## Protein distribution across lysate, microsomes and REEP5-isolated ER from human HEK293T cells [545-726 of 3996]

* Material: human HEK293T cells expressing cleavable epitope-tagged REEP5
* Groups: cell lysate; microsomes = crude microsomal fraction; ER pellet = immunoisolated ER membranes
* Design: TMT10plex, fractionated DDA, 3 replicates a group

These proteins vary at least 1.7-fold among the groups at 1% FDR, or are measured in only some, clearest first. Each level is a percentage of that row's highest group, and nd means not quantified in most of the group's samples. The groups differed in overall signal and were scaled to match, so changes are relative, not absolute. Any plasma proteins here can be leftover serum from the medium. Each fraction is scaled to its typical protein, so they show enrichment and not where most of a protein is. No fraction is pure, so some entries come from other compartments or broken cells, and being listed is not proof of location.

* GALNT12 Polypeptide N-acetylgalactosaminyltransferase 12 | cell lysate = 9, microsomes = 27, ER pellet = 100
* STIM2 Stromal interaction molecule 2 | cell lysate = 10, microsomes = 16, ER pellet = 100
* HLA-DQB1 HLA class II histocompatibility antigen, DQ beta 1 chain | cell lysate = 7, microsomes = 19, ER pellet = 100
* TMED7 Transmembrane emp24 domain-containing protein 7 | cell lysate = 7, microsomes = 34, ER pellet = 100
* XYLB Xylulose kinase | cell lysate = 10, microsomes = 19, ER pellet = 100
* ITGB5 Integrin beta-5 | cell lysate = 7, microsomes = 16, ER pellet = 100
* ATP2C1 Calcium-transporting ATPase type 2C member 1 | cell lysate = 8, microsomes = 35, ER pellet = 100
* TOR2A Torsin-2A | cell lysate = 7, microsomes = 13, ER pellet = 100
* ALG8 Dolichyl pyrophosphate Glc1Man9GlcNAc2 alpha-1,3-glucosyltransferase | cell lysate = 10, microsomes = 18, ER pellet = 100
* IL1RAP Interleukin-1 receptor accessory protein | cell lysate = 8, microsomes = 10, ER pellet = 100
* HLA-A HLA class I histocompatibility antigen, A alpha chain | cell lysate = 9, microsomes = 19, ER pellet = 100
* TUSC3 Dolichyl-diphosphooligosaccharide--protein glycosyltransferase subunit TUSC3 | cell lysate = 7, microsomes = 14, ER pellet = 100
* UGGT2 UDP-glucose:glycoprotein glucosyltransferase 2 | cell lysate = 8, microsomes = 17, ER pellet = 100
* RAB6A Ras-related protein Rab-6A | cell lysate = 8, microsomes = 23, ER pellet = 100
* UGT8 2-hydroxyacylsphingosine 1-beta-galactosyltransferase | cell lysate = 5, microsomes = 16, ER pellet = 100
* HAPLN3 Hyaluronan and proteoglycan link protein 3 | cell lysate = 8, microsomes = 17, ER pellet = 100
* NCL Nucleolin | cell lysate = 14, microsomes = 100, ER pellet = 3
* VRK2 Serine/threonine-protein kinase VRK2 | cell lysate = 10, microsomes = 25, ER pellet = 100
* SNAP29 Synaptosomal-associated protein 29 | cell lysate = 9, microsomes = 22, ER pellet = 100
* PDPN Podoplanin | cell lysate = 7, microsomes = 14, ER pellet = 100
* SPOP Speckle-type POZ protein | cell lysate = 9, microsomes = 23, ER pellet = 100
* GNPTAB N-acetylglucosamine-1-phosphotransferase subunits alpha/beta | cell lysate = 9, microsomes = 24, ER pellet = 100
* SPCS1 Signal peptidase complex subunit 1 | cell lysate = 9, microsomes = 13, ER pellet = 100
* NETO2 Neuropilin and tolloid-like protein 2 | cell lysate = 11, microsomes = 24, ER pellet = 100
* CNTNAP1 Contactin-associated protein 1 | cell lysate = 9, microsomes = 18, ER pellet = 100
* GPX8 Probable glutathione peroxidase 8 | cell lysate = 10, microsomes = 18, ER pellet = 100
* HSD17B11 Estradiol 17-beta-dehydrogenase 11 | cell lysate = 9, microsomes = 22, ER pellet = 100
* XXYLT1 Xyloside xylosyltransferase 1 | cell lysate = 10, microsomes = 22, ER pellet = 100
* TMTC4 Protein O-mannosyl-transferase TMTC4 | cell lysate = 11, microsomes = 19, ER pellet = 100
* ERGIC2 Endoplasmic reticulum-Golgi intermediate compartment protein 2 | cell lysate = 8, microsomes = 29, ER pellet = 100
* PXDN Peroxidasin homolog | cell lysate = 9, microsomes = 16, ER pellet = 100
* HTATIP2 Protein HTATIP2 | cell lysate = 10, microsomes = 21, ER pellet = 100
* FN1 Fibronectin | cell lysate = 8, microsomes = 20, ER pellet = 100
* ATP6V1H V-type proton ATPase subunit H | cell lysate = 7, microsomes = 14, ER pellet = 100
* RAB3D Ras-related protein Rab-3D | cell lysate = 7, microsomes = 20, ER pellet = 100
* LRIG2 Leucine-rich repeats and immunoglobulin-like domains protein 2 | cell lysate = 11, microsomes = 18, ER pellet = 100
* ATP11B Phospholipid-transporting ATPase IF | cell lysate = 8, microsomes = 24, ER pellet = 100
* HLA-F HLA class I histocompatibility antigen, alpha chain F | cell lysate = 9, microsomes = 18, ER pellet = 100
* ALKBH1 Nucleic acid dioxygenase ALKBH1 | cell lysate = 9, microsomes = 13, ER pellet = 100
* ENTPD5 Nucleoside diphosphate phosphatase ENTPD5 | cell lysate = 9, microsomes = 15, ER pellet = 100
* SNAP47 Synaptosomal-associated protein 47 | cell lysate = 11, microsomes = 27, ER pellet = 100
* P4HA1 Prolyl 4-hydroxylase subunit alpha-1 | cell lysate = 8, microsomes = 19, ER pellet = 100
* MAN2A1 Alpha-mannosidase 2 | cell lysate = 8, microsomes = 31, ER pellet = 100
* RETREG3 Reticulophagy regulator 3 | cell lysate = 11, microsomes = 16, ER pellet = 100
* CHPF2 Chondroitin sulfate glucuronyltransferase | cell lysate = 7, microsomes = 21, ER pellet = 100
* TMEM68 DGAT1/2-independent enzyme synthesizing storage lipids | cell lysate = 10, microsomes = 18, ER pellet = 100
* SLC30A6 Zinc transporter 6 | cell lysate = 9, microsomes = 43, ER pellet = 100
* LRCH4 Leucine-rich repeat and calponin homology domain-containing protein 4 | cell lysate = 11, microsomes = 18, ER pellet = 100
* ADAM10 Disintegrin and metalloproteinase domain-containing protein 10 | cell lysate = 9, microsomes = 22, ER pellet = 100
* ACSL3 Fatty acid CoA ligase Acsl3 | cell lysate = 11, microsomes = 19, ER pellet = 100
* DOCK8 Dedicator of cytokinesis protein 8 | cell lysate = 11, microsomes = 18, ER pellet = 100
* TAPT1 Transmembrane anterior posterior transformation protein 1 homolog | cell lysate = 10, microsomes = 22, ER pellet = 100
* PTPN2 Tyrosine-protein phosphatase non-receptor type 2 | cell lysate = 10, microsomes = 16, ER pellet = 100
* RAB2A Ras-related protein Rab-2A | cell lysate = 9, microsomes = 30, ER pellet = 100
* SLC47A1 Multidrug and toxin extrusion protein 1 | cell lysate = 8, microsomes = 17, ER pellet = 100
* CES2 Cocaine esterase | cell lysate = 9, microsomes = 18, ER pellet = 100
* MARS2 Methionine--tRNA ligase, mitochondrial | cell lysate = 14, microsomes = 7, ER pellet = 100
* RAB3C Ras-related protein Rab-3C | cell lysate = 9, microsomes = 24, ER pellet = 100
* P3H2 Prolyl 3-hydroxylase 2 | cell lysate = 9, microsomes = 18, ER pellet = 100
* TRPM7 Transient receptor potential cation channel subfamily M member 7 | cell lysate = 8, microsomes = 21, ER pellet = 100
* TMED4 Transmembrane emp24 domain-containing protein 4 | cell lysate = 8, microsomes = 27, ER pellet = 100
* RAB30 Ras-related protein Rab-30 | cell lysate = 8, microsomes = 23, ER pellet = 100
* RAB4A Ras-related protein Rab-4A | cell lysate = 10, microsomes = 28, ER pellet = 100
* TCTN2 Tectonic-2 | cell lysate = 8, microsomes = 16, ER pellet = 100
* CDS2 Phosphatidate cytidylyltransferase 2 | cell lysate = 10, microsomes = 17, ER pellet = 100
* CHID1 Chitinase domain-containing protein 1 | cell lysate = 9, microsomes = 17, ER pellet = 100
* RAB14 Ras-related protein Rab-14 | cell lysate = 8, microsomes = 24, ER pellet = 100
* NUP210 Nuclear pore membrane glycoprotein 210 | cell lysate = 10, microsomes = 17, ER pellet = 100
* LCLAT1 Lysocardiolipin acyltransferase 1 | cell lysate = 11, microsomes = 16, ER pellet = 100
* CLCN2 Chloride channel protein 2 | cell lysate = 12, microsomes = 37, ER pellet = 100
* LRRC8C Volume-regulated anion channel subunit LRRC8C | cell lysate = 7, microsomes = 20, ER pellet = 100
* TMEM201 Transmembrane protein 201 | cell lysate = 5, microsomes = 17, ER pellet = 100
* RAB39B Ras-related protein Rab-39B | cell lysate = 11, microsomes = 26, ER pellet = 100
* PREB Guanine nucleotide-exchange factor SEC12 | cell lysate = 11, microsomes = 19, ER pellet = 100
* NPC1 NPC intracellular cholesterol transporter 1 | cell lysate = 11, microsomes = 24, ER pellet = 100
* SUN1 SUN domain-containing protein 1 | cell lysate = 9, microsomes = 16, ER pellet = 100
* DHX33 ATP-dependent RNA helicase DHX33 | cell lysate = 12, microsomes = 24, ER pellet = 100
* RAB6B Ras-related protein Rab-6B | cell lysate = 9, microsomes = 24, ER pellet = 100
* TMEM165 Putative divalent cation/proton antiporter TMEM165 | cell lysate = 8, microsomes = 30, ER pellet = 100
* HS2ST1 Heparan sulfate 2-O-sulfotransferase 1 | cell lysate = 9, microsomes = 29, ER pellet = 100
* PKP1 Plakophilin-1 | cell lysate = 7, microsomes = 11, ER pellet = 100
* TPST1 Protein-tyrosine sulfotransferase 1 | cell lysate = 10, microsomes = 24, ER pellet = 100
* MCFD2 Multiple coagulation factor deficiency protein 2 | cell lysate = 9, microsomes = 28, ER pellet = 100
* POFUT2 GDP-fucose protein O-fucosyltransferase 2 | cell lysate = 8, microsomes = 19, ER pellet = 100
* SULF1 Extracellular sulfatase Sulf-1 | cell lysate = 10, microsomes = 26, ER pellet = 100
* GALNT14 Polypeptide N-acetylgalactosaminyltransferase 14 | cell lysate = 10, microsomes = 23, ER pellet = 100
* CHST3 Carbohydrate sulfotransferase 3 | cell lysate = 12, microsomes = 41, ER pellet = 100
* BMP7 Bone morphogenetic protein 7 | cell lysate = 9, microsomes = 31, ER pellet = 100
* ATP6V1F V-type proton ATPase subunit F | cell lysate = 12, microsomes = 19, ER pellet = 100
* RAB43 Ras-related protein Rab-43 | cell lysate = 10, microsomes = 26, ER pellet = 100
* GLCE D-glucuronyl C5-epimerase | cell lysate = 9, microsomes = 32, ER pellet = 100
* TMEM230 Transmembrane protein 230 | cell lysate = 11, microsomes = 20, ER pellet = 100
* RAB3A Ras-related protein Rab-3A | cell lysate = 10, microsomes = 26, ER pellet = 100
* FAT1 Protocadherin Fat 1 | cell lysate = 11, microsomes = 26, ER pellet = 100
* RAB2B Ras-related protein Rab-2B | cell lysate = 10, microsomes = 29, ER pellet = 100
* RAB4B Ras-related protein Rab-4B | cell lysate = 10, microsomes = 28, ER pellet = 100
* FAM3C Protein FAM3C | cell lysate = 6, microsomes = 22, ER pellet = 100
* NID2 Nidogen-2 | cell lysate = 13, microsomes = 25, ER pellet = 100
* TRIM32 E3 ubiquitin-protein ligase TRIM32 | cell lysate = 9, microsomes = 17, ER pellet = 100
* GALNT16 Polypeptide N-acetylgalactosaminyltransferase 16 | cell lysate = 9, microsomes = 26, ER pellet = 100
* MFAP3 Microfibril-associated glycoprotein 3 | cell lysate = 10, microsomes = 25, ER pellet = 100
* PIGQ Phosphatidylinositol N-acetylglucosaminyltransferase subunit Q | cell lysate = 12, microsomes = 25, ER pellet = 100
* ASPH Aspartyl/asparaginyl beta-hydroxylase | cell lysate = 10, microsomes = 20, ER pellet = 100
* P3H1 Prolyl 3-hydroxylase 1 | cell lysate = 9, microsomes = 20, ER pellet = 100
* MBLAC2 Acyl-coenzyme A thioesterase MBLAC2 | cell lysate = 9, microsomes = 23, ER pellet = 100
* PTPRU Receptor-type tyrosine-protein phosphatase U | cell lysate = 12, microsomes = 29, ER pellet = 100
* FKBP8 Peptidyl-prolyl cis-trans isomerase FKBP8 | cell lysate = 11, microsomes = 18, ER pellet = 100
* TMEM9B Transmembrane protein 9B | cell lysate = 10, microsomes = 36, ER pellet = 100
* BPNT2 Golgi-resident adenosine 3',5'-bisphosphate 3'-phosphatase | cell lysate = 8, microsomes = 24, ER pellet = 100
* RAB1B Ras-related protein Rab-1B | cell lysate = 10, microsomes = 26, ER pellet = 100
* LOX Protein-lysine 6-oxidase | cell lysate = 12, microsomes = 24, ER pellet = 100
* CNNM3 Metal transporter CNNM3 | cell lysate = 11, microsomes = 26, ER pellet = 100
* SLC27A3 Long-chain fatty acid transport protein 3 | cell lysate = 12, microsomes = 21, ER pellet = 100
* ERGIC3 Endoplasmic reticulum-Golgi intermediate compartment protein 3 | cell lysate = 11, microsomes = 28, ER pellet = 100
* TRAF2 TNF receptor-associated factor 2 | cell lysate = 16, microsomes = 10, ER pellet = 100
* SENP7 Sentrin-specific protease 7 | cell lysate = 11, microsomes = 14, ER pellet = 100
* GINM1 Glycoprotein integral membrane protein 1 | cell lysate = 12, microsomes = 28, ER pellet = 100
* RAB12 Ras-related protein Rab-12 | cell lysate = 10, microsomes = 26, ER pellet = 100
* RPL22 Large ribosomal subunit protein eL22 | cell lysate = 22, microsomes = 100, ER pellet = 3
* SYNGR2 Synaptogyrin-2 | cell lysate = 10, microsomes = 44, ER pellet = 100
* RAB27A Ras-related protein Rab-27A | cell lysate = 10, microsomes = 26, ER pellet = 100
* TXNDC12 Thioredoxin domain-containing protein 12 | cell lysate = 11, microsomes = 17, ER pellet = 100
* KTN1 Kinectin | cell lysate = 11, microsomes = 29, ER pellet = 100
* DERL2 Derlin-2 | cell lysate = 11, microsomes = 22, ER pellet = 100
* SUMF2 Inactive C-alpha-formylglycine-generating enzyme 2 | cell lysate = 11, microsomes = 19, ER pellet = 100
* HSP90B1 Endoplasmin | cell lysate = 8, microsomes = 17, ER pellet = 100
* RAB11A Ras-related protein Rab-11A | cell lysate = 10, microsomes = 28, ER pellet = 100
* HLA-DRB1 HLA class II histocompatibility antigen, DRB1 beta chain | cell lysate = 10, microsomes = 14, ER pellet = 100
* EIF2AK3 Eukaryotic translation initiation factor 2-alpha kinase 3 | cell lysate = 12, microsomes = 27, ER pellet = 100
* RPL24 Large ribosomal subunit protein eL24 | cell lysate = 7, microsomes = 24, ER pellet = 100
* HERC2 E3 ubiquitin-protein ligase HERC2 | cell lysate = 12, microsomes = 30, ER pellet = 100
* DIPK1A Divergent protein kinase domain 1A | cell lysate = 8, microsomes = 29, ER pellet = 100
* BLTP1 Bridge-like lipid transfer protein family member 1 | cell lysate = 11, microsomes = 21, ER pellet = 100
* RHBDD1 Rhomboid-related protein 4 | cell lysate = 10, microsomes = 17, ER pellet = 100
* TMEM115 Transmembrane protein 115 | cell lysate = 11, microsomes = 28, ER pellet = 100
* ERO1A ERO1-like protein alpha | cell lysate = 8, microsomes = 17, ER pellet = 100
* TM9SF2 Transmembrane 9 superfamily member 2 | cell lysate = 12, microsomes = 38, ER pellet = 100
* ANKRD46 Ankyrin repeat domain-containing protein 46 | cell lysate = 10, microsomes = 16, ER pellet = 100
* RAB1A Ras-related protein Rab-1A | cell lysate = 11, microsomes = 27, ER pellet = 100
* PLAT Tissue-type plasminogen activator | cell lysate = 10, microsomes = 22, ER pellet = 100
* ARHGAP39 Rho GTPase-activating protein 39 | cell lysate = 9, microsomes = 14, ER pellet = 100
* CNPY3 Protein canopy homolog 3 | cell lysate = 6, microsomes = 7, ER pellet = 100
* PLOD1 Procollagen-lysine,2-oxoglutarate 5-dioxygenase 1 | cell lysate = 11, microsomes = 22, ER pellet = 100
* SEMA4F Semaphorin-4F | cell lysate = 9, microsomes = 18, ER pellet = 100
* HCCS Holocytochrome c-type synthase | cell lysate = 9, microsomes = 9, ER pellet = 100
* CNPY4 Protein canopy homolog 4 | cell lysate = 11, microsomes = 12, ER pellet = 100
* PEX3 Peroxisomal biogenesis factor 3 | cell lysate = 9, microsomes = 27, ER pellet = 100
* RAB6D Ras-related protein Rab-6D | cell lysate = 8, microsomes = 23, ER pellet = 100
* CDON Cell adhesion molecule-related/down-regulated by oncogenes | cell lysate = 13, microsomes = 30, ER pellet = 100
* ALG10 Dol-P-Glc:Glc(2)Man(9)GlcNAc(2)-PP-Dol alpha-1,2-glucosyltransferase | cell lysate = 10, microsomes = 14, ER pellet = 100
* MGAT1 Alpha-1,3-mannosyl-glycoprotein 2-beta-N-acetylglucosaminyltransferase | cell lysate = 12, microsomes = 33, ER pellet = 100
* ARL6IP6 ADP-ribosylation factor-like protein 6-interacting protein 6 | cell lysate = 12, microsomes = 23, ER pellet = 100
* CSGALNACT2 Chondroitin sulfate N-acetylgalactosaminyltransferase 2 | cell lysate = 9, microsomes = 35, ER pellet = 100
* TACC1 Transforming acidic coiled-coil-containing protein 1 | cell lysate = 9, microsomes = 24, ER pellet = 100
* SULF2 Extracellular sulfatase Sulf-2 | cell lysate = 14, microsomes = 28, ER pellet = 100
* ZNF407 Zinc finger protein 407 | cell lysate = 10, microsomes = 22, ER pellet = 100
* GDE1 Glycerophosphodiester phosphodiesterase 1 | cell lysate = 15, microsomes = 16, ER pellet = 100
* FAM177A1 Protein FAM177A1 | cell lysate = 10, microsomes = 25, ER pellet = 100
* TMEM132A Transmembrane protein 132A | cell lysate = 14, microsomes = 38, ER pellet = 100
* LRP1B Low-density lipoprotein receptor-related protein 1B | cell lysate = 13, microsomes = 26, ER pellet = 100
* TMEM38A Trimeric intracellular cation channel type A | cell lysate = 9, microsomes = 12, ER pellet = 100
* COL18A1 Collagen alpha-1(XVIII) chain | cell lysate = 10, microsomes = 19, ER pellet = 100
* MACO1 Macoilin | cell lysate = 9, microsomes = 14, ER pellet = 100
* HSPA5 Endoplasmic reticulum chaperone BiP | cell lysate = 9, microsomes = 19, ER pellet = 100
* LAMA3 Laminin subunit alpha-3 | cell lysate = 12, microsomes = 25, ER pellet = 100
* AHDC1 Transcription factor Gibbin | cell lysate = 11, microsomes = 15, ER pellet = 100
* P4HA2 Prolyl 4-hydroxylase subunit alpha-2 | cell lysate = 7, microsomes = 18, ER pellet = 100
* THEM6 Protein THEM6 | cell lysate = 12, microsomes = 15, ER pellet = 100
* NOTCH2 Neurogenic locus notch homolog protein 2 | cell lysate = 13, microsomes = 34, ER pellet = 100
* EXTL3 Exostosin-like 3 | cell lysate = 10, microsomes = 27, ER pellet = 100
* TMEM209 Transmembrane protein 209 | cell lysate = 6, microsomes = 22, ER pellet = 100
* ALG2 Alpha-1,3/1,6-mannosyltransferase ALG2 | cell lysate = 11, microsomes = 20, ER pellet = 100
* TTC13 Tetratricopeptide repeat protein 13 | cell lysate = 13, microsomes = 19, ER pellet = 100
* FRAS1 Extracellular matrix organizing protein FRAS1 | cell lysate = 13, microsomes = 24, ER pellet = 100
* SCCPDH Saccharopine dehydrogenase-like oxidoreductase | cell lysate = 13, microsomes = 22, ER pellet = 100
* IL17RA Interleukin-17 receptor A | cell lysate = 12, microsomes = 21, ER pellet = 100
* TMEM161A Transmembrane protein 161A | cell lysate = 13, microsomes = 18, ER pellet = 100
* SLC9A8 Sodium/hydrogen exchanger 8 | cell lysate = 13, microsomes = 45, ER pellet = 100
* PARP16 Protein mono-ADP-ribosyltransferase PARP16 | cell lysate = 13, microsomes = 25, ER pellet = 100
* YIPF6 Protein YIPF6 | cell lysate = 12, microsomes = 31, ER pellet = 100
* NEURL4 Neuralized-like protein 4 | cell lysate = 14, microsomes = 42, ER pellet = 100
* LEMD3 Inner nuclear membrane protein Man1 | cell lysate = 11, microsomes = 21, ER pellet = 100